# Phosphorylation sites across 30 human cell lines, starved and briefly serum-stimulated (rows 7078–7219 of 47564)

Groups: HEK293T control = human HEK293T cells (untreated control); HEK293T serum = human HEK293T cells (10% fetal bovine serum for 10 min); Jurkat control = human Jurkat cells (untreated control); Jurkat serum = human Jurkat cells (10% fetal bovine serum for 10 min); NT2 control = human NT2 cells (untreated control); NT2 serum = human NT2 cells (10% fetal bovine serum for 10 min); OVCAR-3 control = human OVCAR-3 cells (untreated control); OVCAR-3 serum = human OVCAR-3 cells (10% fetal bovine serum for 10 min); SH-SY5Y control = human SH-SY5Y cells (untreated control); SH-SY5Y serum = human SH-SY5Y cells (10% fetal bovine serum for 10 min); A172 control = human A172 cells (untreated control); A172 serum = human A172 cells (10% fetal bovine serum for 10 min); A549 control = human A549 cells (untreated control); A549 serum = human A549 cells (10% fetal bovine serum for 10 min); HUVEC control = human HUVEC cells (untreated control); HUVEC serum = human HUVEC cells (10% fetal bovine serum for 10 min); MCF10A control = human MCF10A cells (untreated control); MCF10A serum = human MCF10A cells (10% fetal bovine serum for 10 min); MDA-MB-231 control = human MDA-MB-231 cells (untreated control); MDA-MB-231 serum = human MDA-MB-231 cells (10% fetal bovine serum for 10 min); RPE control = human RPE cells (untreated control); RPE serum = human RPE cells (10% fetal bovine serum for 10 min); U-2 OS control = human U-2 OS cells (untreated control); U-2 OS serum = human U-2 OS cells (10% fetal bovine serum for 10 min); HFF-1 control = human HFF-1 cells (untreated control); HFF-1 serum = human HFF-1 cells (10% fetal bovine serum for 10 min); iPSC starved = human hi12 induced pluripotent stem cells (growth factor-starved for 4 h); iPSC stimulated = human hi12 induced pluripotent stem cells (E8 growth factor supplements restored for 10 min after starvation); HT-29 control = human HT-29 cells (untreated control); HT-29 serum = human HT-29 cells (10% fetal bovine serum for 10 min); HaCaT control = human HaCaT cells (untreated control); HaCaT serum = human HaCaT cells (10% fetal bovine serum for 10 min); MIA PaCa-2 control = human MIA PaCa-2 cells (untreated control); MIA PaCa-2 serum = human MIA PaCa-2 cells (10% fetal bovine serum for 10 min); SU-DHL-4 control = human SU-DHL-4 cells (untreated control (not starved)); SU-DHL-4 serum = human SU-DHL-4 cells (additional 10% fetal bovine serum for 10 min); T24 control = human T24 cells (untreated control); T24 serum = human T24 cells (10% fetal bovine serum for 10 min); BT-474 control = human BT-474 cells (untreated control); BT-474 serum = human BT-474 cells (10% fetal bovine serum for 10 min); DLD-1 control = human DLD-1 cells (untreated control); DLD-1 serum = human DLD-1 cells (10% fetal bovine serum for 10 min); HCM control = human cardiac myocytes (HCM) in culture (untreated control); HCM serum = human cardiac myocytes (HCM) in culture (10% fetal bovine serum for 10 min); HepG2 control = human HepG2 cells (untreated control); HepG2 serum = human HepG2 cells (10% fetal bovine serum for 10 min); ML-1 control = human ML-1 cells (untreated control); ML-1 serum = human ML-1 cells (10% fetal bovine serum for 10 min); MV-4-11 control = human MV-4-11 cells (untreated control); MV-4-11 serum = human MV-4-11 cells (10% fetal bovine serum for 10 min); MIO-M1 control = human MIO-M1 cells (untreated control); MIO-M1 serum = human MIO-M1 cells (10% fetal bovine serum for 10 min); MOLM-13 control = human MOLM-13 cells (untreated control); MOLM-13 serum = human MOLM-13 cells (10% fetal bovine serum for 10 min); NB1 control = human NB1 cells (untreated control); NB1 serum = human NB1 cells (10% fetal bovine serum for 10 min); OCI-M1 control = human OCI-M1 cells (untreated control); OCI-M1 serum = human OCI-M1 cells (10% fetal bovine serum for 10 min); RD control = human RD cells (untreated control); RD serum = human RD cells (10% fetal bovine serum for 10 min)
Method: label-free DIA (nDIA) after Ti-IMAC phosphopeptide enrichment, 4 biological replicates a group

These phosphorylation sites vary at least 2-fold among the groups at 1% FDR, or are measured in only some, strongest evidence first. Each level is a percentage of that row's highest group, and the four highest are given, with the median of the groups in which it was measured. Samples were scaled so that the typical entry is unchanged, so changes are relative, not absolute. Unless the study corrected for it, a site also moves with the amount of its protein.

ETS domain-containing transcription factor ERF (ERF T3) [P50548]: MIO-M1 serum (100), A172 serum (62), A172 control (29), HUVEC serum (26), median of 50 (7); Protein LYRIC (MTDH S251) [Q86UE4]: MOLM-13 control (100), MOLM-13 serum (88), HCM control (72), Jurkat control (65), median of 48 (14); AP2-associated protein kinase 1 (AAK1 S731) [Q2M2I8]: HFF-1 control (100), HFF-1 serum (60), HCM control (58), A172 control (58), median of 52 (17); SPATS2-like protein (SPATS2L T498) [Q9NUQ6]: iPSC stimulated (100), RD serum (96), RD control (94), iPSC starved (87), median of 48 (15); Cell cycle and apoptosis regulator protein 2 (CCAR2 S675) [Q8N163]: MOLM-13 control (100), Jurkat serum (99), MOLM-13 serum (91), Jurkat control (53), median of 46 (8); Tensin-2 (TNS2 S893) [Q63HR2]: ML-1 control (100), MDA-MB-231 control (90), HFF-1 serum (79), ML-1 serum (64), median of 34 (17); Microtubule-associated protein 1B (MAP1B T1270) [P46821]: NB1 control (100), NB1 serum (82), HCM serum (65), HFF-1 serum (47), median of 32 (4); Intraflagellar transport protein 22 homolog (IFT22 S137) [Q9H7X7]: A172 control (100), A549 control (93), A172 serum (91), A549 serum (88), median of 52 (26); Eukaryotic translation initiation factor 4E transporter (EIF4ENIF1 S115) [Q9NRA8]: NB1 control (100), BT-474 control (98), BT-474 serum (82), SH-SY5Y serum (67), median of 58 (17); Tight junction protein 2 (TJP2 T455) [Q9UDY2]: HT-29 serum (100), HT-29 control (89), iPSC stimulated (88), HaCaT control (86), median of 50 (28); 182 kDa tankyrase-1-binding protein (TNKS1BP1 S695) [Q9C0C2]: OVCAR-3 serum (100), U-2 OS serum (52), iPSC stimulated (42), OCI-M1 serum (30), median of 32 (3); Synaptosomal-associated protein 23 (SNAP23 S161) [O00161]: HUVEC serum (100), HUVEC control (63), A172 serum (34), OVCAR-3 serum (28), median of 60 (8); Lamina-associated polypeptide 2, isoform alpha (TMPO S424) [P42166]: RD serum (100), RD control (97), A549 control (78), BT-474 serum (63), median of 60 (23); Class E basic helix-loop-helix protein 41 (BHLHE41 S122) [Q9C0J9]: HT-29 control (100), HT-29 serum (83), HCM control (39), OVCAR-3 control (28), median of 22 (6); Protein Smaug homolog 2 (SAMD4B S628) [Q5PRF9]: OVCAR-3 control (100), OVCAR-3 serum (79), HFF-1 control (35), HCM control (28), median of 56 (13); Tensin-1 (TNS1 T1510) [Q9HBL0]: HFF-1 control (100), HCM control (60), HFF-1 serum (45), RPE control (35), median of 18 (14); GRIP1-associated protein 1 (GRIPAP1 S666) [Q4V328]: HT-29 serum (100), HT-29 control (98), NB1 control (61), MCF10A control (59), median of 58 (32); Kelch-like protein 9 (KLHL9 S603) [Q9P2J3]: RD control (100), OCI-M1 control (93), HEK293T control (60), HCM control (55), median of 46 (21); Raftlin (RFTN1 S505) [Q14699]: SU-DHL-4 serum (100), SU-DHL-4 control (83), NB1 control (39), NB1 serum (36), median of 30 (10).
Neuron navigator 1 (NAV1 S528) [Q8NEY1]: HCM serum (100), NB1 serum (96), HCM control (95), NB1 control (78), median of 40 (13); Telomere-associated protein RIF1 (RIF1 S1454) [Q5UIP0]: OCI-M1 control (100), NT2 control (94), OCI-M1 serum (90), Jurkat control (86), median of 60 (31); Amyloid beta precursor protein binding family B member 2 (APBB2 T34) [Q92870]: HUVEC control (100), HUVEC serum (85), HCM control (40), T24 control (33), median of 46 (9); Protein phosphatase 1 regulatory subunit 29 (ELFN2 S668) [Q5R3F8]: ML-1 control (100), U-2 OS control (72), ML-1 serum (65), U-2 OS serum (41), median of 26 (11); Dual specificity protein kinase CLK3 (CLK3 S76) [P49761]: Jurkat serum (100), Jurkat control (75), MOLM-13 control (35), MV-4-11 serum (26), median of 36 (6); Carbohydrate-responsive element-binding protein (MLXIPL S614) [Q9NP71]: HepG2 serum (100), HepG2 control (96), MIA PaCa-2 serum (20), MIA PaCa-2 control (11), median of 26 (1); Phosphofurin acidic cluster sorting protein 2 (PACS2 S453) [Q86VP3]: MDA-MB-231 control (100), MV-4-11 control (98), MV-4-11 serum (85), A172 serum (81), median of 46 (24); Receptor-type tyrosine-protein phosphatase U (PTPRU S863) [Q92729]: HFF-1 control (100), NT2 control (95), HEK293T control (73), NT2 serum (66), median of 34 (20); Matrin-3 (MATR3 S157) [P43243]: MV-4-11 control (100), MV-4-11 serum (93), SU-DHL-4 control (22), SU-DHL-4 serum (20), median of 60 (4); Helicase SRCAP (SRCAP T2412) [Q6ZRS2]: OCI-M1 control (100), OCI-M1 serum (61), HEK293T control (55), HEK293T serum (51), median of 36 (11); Parathymosin (PTMS S5) [P20962]: HFF-1 control (100), SH-SY5Y control (88), RPE control (80), HFF-1 serum (72), median of 54 (23); La-related protein 1B (LARP1B S593) [Q659C4]: HUVEC serum (100), HUVEC control (100), RPE control (87), RPE serum (84), median of 60 (20); Nuclear factor of activated T-cells, cytoplasmic 3 (NFATC3 S366) [Q12968]: MV-4-11 control (100), MV-4-11 serum (78), MOLM-13 control (53), NB1 control (53), median of 50 (10); Ribosomal protein S6 kinase alpha-4 (RPS6KA4 S678) [O75676]: HCM serum (100), T24 serum (98), MIA PaCa-2 control (91), HUVEC serum (88), median of 40 (12); Junctophilin-2 (JPH2 S469) [Q9BR39]: MIO-M1 serum (100), MIO-M1 control (97), HFF-1 control (67), HFF-1 serum (47), median of 32 (6); Forkhead box protein K2 (FOXK2 T634) [Q01167]: RD control (100), RD serum (85), ML-1 control (72), MIA PaCa-2 serum (65), median of 50 (6); MAP kinase-activated protein kinase 2 (MAPKAPK2 T334) [P49137]: HCM serum (100), MIO-M1 serum (81), ML-1 serum (73), HUVEC serum (61), median of 22 (17); Tyrosine-protein kinase ABL2 (ABL2 S817) [P42684]: NT2 control (100), HEK293T control (86), NB1 serum (70), NT2 serum (62), median of 58 (28); Nuclear factor of activated T-cells, cytoplasmic 4 (NFATC4 S382) [Q14934]: ML-1 control (100), HCM control (97), HFF-1 control (87), HFF-1 serum (76), median of 28 (20).
Vesicle-associated membrane protein 3 (VAMP3 S11) [Q15836]: HFF-1 serum (100), HFF-1 control (91), HCM control (81), ML-1 serum (78), median of 56 (9); G2 and S phase-expressed protein 1 (GTSE1 S724) [Q9NYZ3]: Jurkat serum (100), Jurkat control (72), iPSC stimulated (70), iPSC starved (66), median of 60 (20); Very large A-kinase anchor protein (CRYBG3 S655) [Q68DQ2]: HCM serum (100), HCM control (63), MIO-M1 control (35), T24 serum (33), median of 36 (8); Cell division cycle-associated protein 3 (CDCA3 S94) [Q99618]: NT2 serum (100), NT2 control (81), U-2 OS serum (36), MDA-MB-231 control (35), median of 58 (5); Rho-related GTP-binding protein RhoG (RHOG T138) [P84095]: OCI-M1 control (100), OCI-M1 serum (89), MOLM-13 control (53), MOLM-13 serum (49), median of 32 (9); Solute carrier family 12 member 4 (SLC12A4 S51) [Q9UP95]: HCM serum (100), MCF10A serum (86), HFF-1 serum (80), ML-1 serum (60), median of 56 (6); Microtubule-associated protein RP/EB family member 2 (MAPRE2 S9) [Q15555]: Jurkat control (100), Jurkat serum (91), SU-DHL-4 control (72), SU-DHL-4 serum (66), median of 50 (11); AT-rich interactive domain-containing protein 4A (ARID4A S1140 and/or S1145) [P29374]: SU-DHL-4 control (100), SU-DHL-4 serum (97), SH-SY5Y control (41), SH-SY5Y serum (37), median of 56 (13); Myocyte-specific enhancer factor 2D (MEF2D S121) [Q14814]: SU-DHL-4 serum (100), MV-4-11 serum (97), MV-4-11 control (93), MOLM-13 serum (80), median of 58 (5); Rho guanine nucleotide exchange factor TIAM1 (TIAM1 S1466) [Q13009]: NB1 control (100), NB1 serum (85), MDA-MB-231 serum (83), MDA-MB-231 control (82), median of 44 (11); Serine/threonine-protein kinase Nek1 (NEK1 S653) [Q96PY6]: HCM serum (100), HFF-1 control (74), RPE control (64), HCM control (63), median of 56 (17); SUN domain-containing ossification factor (SUCO S1103) [Q9UBS9]: MCF10A serum (100), RPE control (94), MCF10A control (93), RPE serum (87), median of 54 (14); Bcl2-associated agonist of cell death (BAD S99) [Q92934]: BT-474 control (100), HFF-1 serum (96), BT-474 serum (93), A172 serum (71), median of 60 (15); Periplakin (PPL S14) [O60437]: HaCaT control (100), HaCaT serum (55), MCF10A control (32), OVCAR-3 control (29), median of 32 (5); Transient receptor potential cation channel subfamily M member 7 (TRPM7 S1387) [Q96QT4]: HFF-1 control (100), HaCaT control (78), SH-SY5Y control (60), MIO-M1 control (57), median of 48 (14); Ankycorbin (RAI14 S281) [Q9P0K7]: HFF-1 serum (100), A172 serum (80), A549 serum (50), RPE serum (50), median of 52 (11); Chromosome transmission fidelity protein 18 homolog (CHTF18 S225) [Q8WVB6]: DLD-1 control (100), DLD-1 serum (90), iPSC stimulated (76), iPSC starved (76), median of 58 (19); CDK5 regulatory subunit-associated protein 2 (CDK5RAP2 S1887) [Q96SN8]: T24 control (100), OCI-M1 control (94), OCI-M1 serum (93), SH-SY5Y control (84), median of 60 (55); Neuroblast differentiation-associated protein AHNAK (AHNAK S2775) [Q09666]: HFF-1 serum (100), HFF-1 control (56), OVCAR-3 control (48), OVCAR-3 serum (25), median of 16 (7).
Transmembrane channel-like protein 5 (TMC5 S270) [Q6UXY8]: HT-29 control (100), HT-29 serum (96), BT-474 control (63), BT-474 serum (44), median of 14 (6); Receptor-type tyrosine-protein phosphatase F (PTPRF S1305) [P10586]: A549 serum (100), T24 serum (47), A549 control (37), U-2 OS serum (26), median of 42 (5); Histone-lysine N-methyltransferase 2D (KMT2D T1803) [O14686]: OCI-M1 control (100), OCI-M1 serum (76), MOLM-13 control (60), BT-474 control (58), median of 58 (16); Neuroblast differentiation-associated protein AHNAK (AHNAK S4197) [Q09666]: HFF-1 serum (100), HFF-1 control (83), MIO-M1 serum (66), OVCAR-3 control (51), median of 32 (3); Ribosomal RNA processing protein 1 homolog B (RRP1B S513) [Q14684]: NT2 control (100), Jurkat control (93), Jurkat serum (90), NT2 serum (86), median of 60 (38); Iroquois-class homeodomain protein IRX-1 (IRX1 S267) [P78414]: OCI-M1 control (100), OCI-M1 serum (90), MCF10A control (55), MCF10A serum (38), median of 14 (8); NHS-like protein 3 (NHSL3 S832) [Q9P206]: OVCAR-3 control (100), OVCAR-3 serum (75), ML-1 serum (73), RPE serum (71), median of 48 (5); Chromatin assembly factor 1 subunit A (CHAF1A S65) [Q13111]: Jurkat serum (100), iPSC stimulated (85), MOLM-13 control (77), MOLM-13 serum (75), median of 60 (29); Protein FAM219A (FAM219A S72) [Q8IW50]: HUVEC control (100), HUVEC serum (88), NB1 control (85), SH-SY5Y control (85), median of 34 (12); Transcription factor RFX3 (RFX3 S664) [P48380]: SH-SY5Y serum (100), SH-SY5Y control (81), iPSC starved (72), iPSC stimulated (69), median of 44 (13); Kinesin-like protein KIF2C (KIF2C S715) [Q99661]: HaCaT control (100), NT2 control (97), iPSC starved (93), MDA-MB-231 control (86), median of 46 (14); Probable splicing factor YJU2B (YJU2B S332) [P13994]: OCI-M1 control (100), OCI-M1 serum (97), MV-4-11 control (75), MV-4-11 serum (72), median of 60 (8); Runt-related transcription factor 1 (RUNX1 S276) [Q01196]: MV-4-11 serum (100), MV-4-11 control (92), Jurkat serum (87), Jurkat control (86), median of 44 (29); RNA-binding motif, single-stranded-interacting protein 1 (RBMS1 S112) [P29558]: MDA-MB-231 serum (100), HaCaT control (89), MDA-MB-231 control (84), HaCaT serum (84), median of 38 (27); Histone H2B type 1-L (H2BC13 S39) [Q99880]: SU-DHL-4 control (100), SU-DHL-4 serum (95), Jurkat control (47), Jurkat serum (43), median of 42 (13); E3 ubiquitin-protein ligase HECTD1 (HECTD1 S1571) [Q9ULT8]: HaCaT control (100), HaCaT serum (80), SH-SY5Y control (45), HEK293T control (36), median of 32 (4); Zinc finger and BTB domain-containing protein 5 (ZBTB5 T183) [O15062]: NB1 control (100), NB1 serum (72), RD serum (1), SH-SY5Y control (<1), median of 8 (<1); Septin-9 (SEPTIN9 T42) [Q9UHD8]: HFF-1 control (100), SH-SY5Y serum (69), A549 serum (64), iPSC stimulated (60), median of 60 (22); Kinesin-like protein KIF15 (KIF15 S568) [Q9NS87]: NT2 control (100), SU-DHL-4 control (74), SU-DHL-4 serum (73), Jurkat control (60), median of 54 (5).
MAP3K12-binding inhibitory protein 1 (MBIP S91) [Q9NS73]: Jurkat control (100), Jurkat serum (96), HEK293T control (91), OVCAR-3 control (78), median of 58 (36); Nuclear factor 1 B-type (NFIB S265) [O00712]: HCM control (100), SH-SY5Y control (54), SH-SY5Y serum (43), OVCAR-3 control (42), median of 28 (6); TATA-binding protein-associated factor 2N (TAF15 S295) [Q92804]: MV-4-11 serum (100), MV-4-11 control (73), MOLM-13 control (64), MOLM-13 serum (61), median of 24 (9); Zinc finger protein 106 (ZNF106 S661) [Q9H2Y7]: iPSC stimulated (100), iPSC starved (100), NT2 serum (74), NT2 control (60), median of 60 (16); Very large A-kinase anchor protein (CRYBG3 T2902) [Q68DQ2]: NB1 serum (100), HCM control (98), NB1 control (90), MIO-M1 control (72), median of 56 (13); Rotatin (RTTN S305) [Q86VV8]: MDA-MB-231 control (100), MDA-MB-231 serum (99), SH-SY5Y control (95), T24 control (89), median of 40 (14); Talin-1 (TLN1 S1164) [Q9Y490]: HUVEC control (100), HFF-1 control (86), HUVEC serum (66), MIO-M1 control (58), median of 34 (8); Calcium-regulated heat-stable protein 1 (CARHSP1 S17) [Q9Y2V2]: HT-29 control (100), HepG2 control (66), HCM control (47), HepG2 serum (44), median of 44 (8); Protein kinase C delta type (PRKCD S503) [Q05655]: SU-DHL-4 control (100), SU-DHL-4 serum (88), MV-4-11 control (54), MV-4-11 serum (47), median of 38 (6); CDKN2A-interacting protein (CDKN2AIP S131) [Q9NXV6]: T24 serum (100), MIA PaCa-2 serum (45), OVCAR-3 serum (39), BT-474 serum (33), median of 48 (8); Histone-lysine N-methyltransferase, H3 lysine-79 specific (DOT1L S1153) [Q8TEK3]: MV-4-11 serum (100), MV-4-11 control (96), MOLM-13 serum (96), HepG2 serum (91), median of 52 (27); Centrosomal protein of 170 kDa protein B (CEP170B S492) [Q9Y4F5]: MCF10A control (100), MCF10A serum (84), HFF-1 serum (81), HaCaT serum (78), median of 54 (26); C-Jun-amino-terminal kinase-interacting protein 4 (SPAG9 T292) [O60271]: BT-474 serum (100), MIA PaCa-2 serum (96), MIA PaCa-2 control (70), NB1 serum (68), median of 46 (31); Deoxynucleotidyltransferase terminal-interacting protein 2 (DNTTIP2 S330) [Q5QJE6]: iPSC stimulated (100), NT2 serum (91), SH-SY5Y serum (73), HEK293T serum (69), median of 56 (26); Catenin delta-1 (CTNND1 T177) [O60716]: MCF10A control (100), MCF10A serum (90), HFF-1 control (89), HUVEC control (87), median of 52 (22); Nischarin (NISCH S1022) [Q9Y2I1]: HEK293T control (100), HEK293T serum (77), Jurkat control (48), Jurkat serum (47), median of 26 (4); Inactive phospholipase C-like protein 2 (PLCL2 S1113) [Q9UPR0]: SU-DHL-4 control (100), SU-DHL-4 serum (100), Jurkat control (77), Jurkat serum (70), median of 50 (24); Glutamine--fructose-6-phosphate aminotransferase [isomerizing] 1 (GFPT1 S103) [Q06210]: HepG2 serum (100), MDA-MB-231 serum (96), HepG2 control (91), MDA-MB-231 control (87), median of 60 (22); Lysine-specific demethylase PHF2 (PHF2 S458) [O75151]: HaCaT control (100), Jurkat serum (86), MV-4-11 serum (83), MDA-MB-231 serum (76), median of 54 (30).
E3 ubiquitin-protein ligase Topors (TOPORS S9) [Q9NS56]: iPSC starved (100), NT2 control (92), A549 serum (84), iPSC stimulated (71), median of 60 (37); Homeobox protein HMX3 (HMX3 S153) [A6NHT5]: MV-4-11 serum (100), MV-4-11 control (93), OCI-M1 control (67), OCI-M1 serum (56), median of 14 (22); Nuclear receptor coactivator 7 (NCOA7 S211) [Q8NI08]: NB1 serum (100), NB1 control (86), SU-DHL-4 serum (85), SU-DHL-4 control (59), median of 42 (19); DNA topoisomerase 2-beta (TOP2B S1441) [Q02880]: SU-DHL-4 control (100), SU-DHL-4 serum (89), MV-4-11 control (67), MV-4-11 serum (62), median of 60 (8); Nuclear pore complex protein Nup88 (NUP88 S35) [Q99567]: HepG2 serum (100), HepG2 control (92), U-2 OS control (63), HFF-1 control (55), median of 56 (27); Jerky protein homolog (JRK S457) [O75564]: MV-4-11 serum (100), MV-4-11 control (98), NB1 control (97), HepG2 control (97), median of 50 (15); G-protein coupled receptor family C group 5 member C (GPRC5C S403) [Q9NQ84]: HepG2 serum (100), A549 serum (81), A549 control (80), MCF10A control (53), median of 20 (8); Periphilin-1 (PPHLN1 S110) [Q8NEY8]: HCM serum (100), MIA PaCa-2 serum (98), SU-DHL-4 control (96), T24 serum (84), median of 60 (37); BCL-6 corepressor (BCOR S423) [Q6W2J9]: HEK293T control (100), SH-SY5Y control (86), NT2 control (58), HEK293T serum (55), median of 44 (9); Inactive phospholipase C-like protein 2 (PLCL2 S123) [Q9UPR0]: MOLM-13 control (100), MOLM-13 serum (100), HEK293T serum (93), MDA-MB-231 serum (65), median of 40 (18); GTP-binding protein GEM (GEM S23) [P55040]: MIO-M1 serum (100), HCM serum (96), MIO-M1 control (89), HCM control (81), median of 42 (8); ATP-binding cassette sub-family F member 1 (ABCF1 S140) [Q8NE71]: U-2 OS serum (100), U-2 OS control (60), Jurkat serum (49), OVCAR-3 serum (38), median of 56 (4); Amyloid beta precursor protein binding family B member 2 (APBB2 S217) [Q92870]: HUVEC serum (100), HUVEC control (95), U-2 OS serum (48), U-2 OS control (45), median of 38 (9); Nuclear factor erythroid 2-related factor 2 (NFE2L2 S408) [Q16236]: HepG2 control (100), HepG2 serum (91), A549 control (90), ML-1 control (84), median of 54 (17); Protein mono-ADP-ribosyltransferase PARP4 (PARP4 S1713) [Q9UKK3]: MIO-M1 serum (100), MIO-M1 control (85), HCM control (81), HFF-1 control (76), median of 52 (8); YTH domain-containing family protein 1 (YTHDF1 S252) [Q9BYJ9]: iPSC stimulated (100), OCI-M1 control (88), iPSC starved (86), NT2 control (68), median of 32 (12); Protein cramped-like (CRAMP1 S70) [Q96RY5]: HEK293T control (100), NT2 control (91), SH-SY5Y control (79), HEK293T serum (72), median of 42 (19); Mis18-binding protein 1 (MIS18BP1 S860) [Q6P0N0]: MV-4-11 control (100), MV-4-11 serum (84), MOLM-13 serum (83), T24 serum (79), median of 28 (29); Insulin receptor substrate 2 (IRS2 Y653) [Q9Y4H2]: MCF10A control (100), MCF10A serum (89), MOLM-13 control (41), MOLM-13 serum (38), median of 20 (6).
Sodium-coupled neutral amino acid transporter 4 (SLC38A4 S49) [Q969I6]: RD serum (100), RD control (95), iPSC starved (36), iPSC stimulated (33), median of 30 (4); Histone acetyltransferase p300 (EP300 S499) [Q09472]: iPSC starved (100), SU-DHL-4 serum (62), SU-DHL-4 control (59), iPSC stimulated (58), median of 30 (19); Band 4.1-like protein 2 (EPB41L2 S562) [O43491]: T24 control (100), T24 serum (77), NT2 serum (51), iPSC stimulated (48), median of 54 (14); NHS-like protein 1 (NHSL1 S1089) [Q5SYE7]: MCF10A control (100), HaCaT serum (88), OVCAR-3 serum (81), MCF10A serum (72), median of 50 (4); Matrin-3 (MATR3 S533) [P43243]: SU-DHL-4 control (100), SU-DHL-4 serum (75), OCI-M1 control (65), OCI-M1 serum (65), median of 60 (5); Signal-induced proliferation-associated 1-like protein 1 (SIPA1L1 S1508) [O43166]: OVCAR-3 serum (100), OVCAR-3 control (80), T24 serum (74), HT-29 serum (54), median of 44 (12); CTD small phosphatase-like protein 2 (CTDSPL2 S134) [Q05D32]: T24 control (100), T24 serum (72), OVCAR-3 control (56), HaCaT control (51), median of 50 (16); Insulin-like growth factor-binding protein 7 (IGFBP7 S239) [Q16270]: HCM control (100), HCM serum (96), HFF-1 control (49), HFF-1 serum (42), median of 16 (7); Zinc finger CCCH-type with G patch domain-containing protein (ZGPAT S373) [Q8N5A5]: HT-29 control (100), HT-29 serum (77), HepG2 control (65), HepG2 serum (51), median of 48 (9); E3 ubiquitin-protein ligase TRIM33 (TRIM33 S803) [Q9UPN9]: Jurkat serum (100), MV-4-11 serum (83), U-2 OS control (78), RD serum (77), median of 58 (30); Nuclear pore complex protein Nup133 (NUP133 T10) [Q8WUM0]: HEK293T control (100), HEK293T serum (66), iPSC starved (50), RD serum (43), median of 44 (24); Neurolysin, mitochondrial (NLN S53) [Q9BYT8]: iPSC starved (100), iPSC stimulated (94), A549 serum (66), A549 control (51), median of 60 (9); Long-chain-fatty-acid--CoA ligase 4 (ACSL4 S674) [O60488]: HepG2 serum (100), HepG2 control (85), OCI-M1 serum (27), OCI-M1 control (27), median of 54 (6); Transcription initiation factor TFIID subunit 7 (TAF7 S171) [Q15545]: MV-4-11 control (100), HFF-1 serum (96), MV-4-11 serum (83), MCF10A serum (76), median of 58 (13); Centrosomal protein of 170 kDa (CEP170 S1522) [Q5SW79]: A172 control (100), SH-SY5Y serum (93), A172 serum (88), SH-SY5Y control (82), median of 58 (22); Signal-induced proliferation-associated 1-like protein 1 (SIPA1L1 S255) [O43166]: HFF-1 control (100), DLD-1 control (42), OVCAR-3 control (38), HCM control (33), median of 58 (11); BCL2/adenovirus E1B 19 kDa protein-interacting protein 3-like (BNIP3L S164) [O60238]: HCM serum (100), HCM control (59), HFF-1 serum (30), ML-1 serum (19), median of 34 (2); Lipopolysaccharide-responsive and beige-like anchor protein (LRBA S2496) [P50851]: MCF10A control (100), MCF10A serum (83), HCM serum (64), HT-29 serum (63), median of 58 (9); Retinoblastoma-associated protein (RB1 S855) [P06400]: SH-SY5Y serum (100), MOLM-13 control (96), SH-SY5Y control (94), Jurkat serum (88), median of 52 (14).
A-kinase anchor protein 13 (AKAP13 T2467) [Q12802]: ML-1 serum (100), MIO-M1 serum (94), HCM serum (86), SH-SY5Y serum (63), median of 58 (15); Vinculin (VCL S574) [P18206]: RPE control (100), RPE serum (85), HFF-1 control (83), HFF-1 serum (67), median of 42 (17); Epidermal growth factor receptor kinase substrate 8 (EPS8 T223) [Q12929]: DLD-1 serum (100), DLD-1 control (100), ML-1 serum (93), MCF10A serum (82), median of 42 (14); Oxysterol-binding protein-related protein 10 (OSBPL10 S30) [Q9BXB5]: HUVEC control (100), OVCAR-3 control (96), OVCAR-3 serum (77), U-2 OS control (62), median of 48 (22); Protein Daple (CCDC88C S1584) [Q9P219]: BT-474 serum (100), BT-474 control (90), NB1 serum (69), NB1 control (53), median of 32 (22); Ras-responsive element-binding protein 1 (RREB1 S231) [Q92766]: OCI-M1 control (100), OCI-M1 serum (97), MV-4-11 serum (53), MOLM-13 serum (49), median of 52 (6); Cordon-bleu protein-like 1 (COBLL1 S326) [Q53SF7]: MCF10A serum (100), HaCaT serum (89), HepG2 control (61), HaCaT control (54), median of 36 (5); Semaphorin-6B (SEMA6B T709) [Q9H3T3]: HUVEC control (100), HUVEC serum (90), HepG2 control (50), NT2 serum (48), median of 30 (18); Rho GTPase-activating protein 31 (ARHGAP31 S629) [Q2M1Z3]: SH-SY5Y control (100), U-2 OS control (66), U-2 OS serum (62), SH-SY5Y serum (45), median of 36 (8).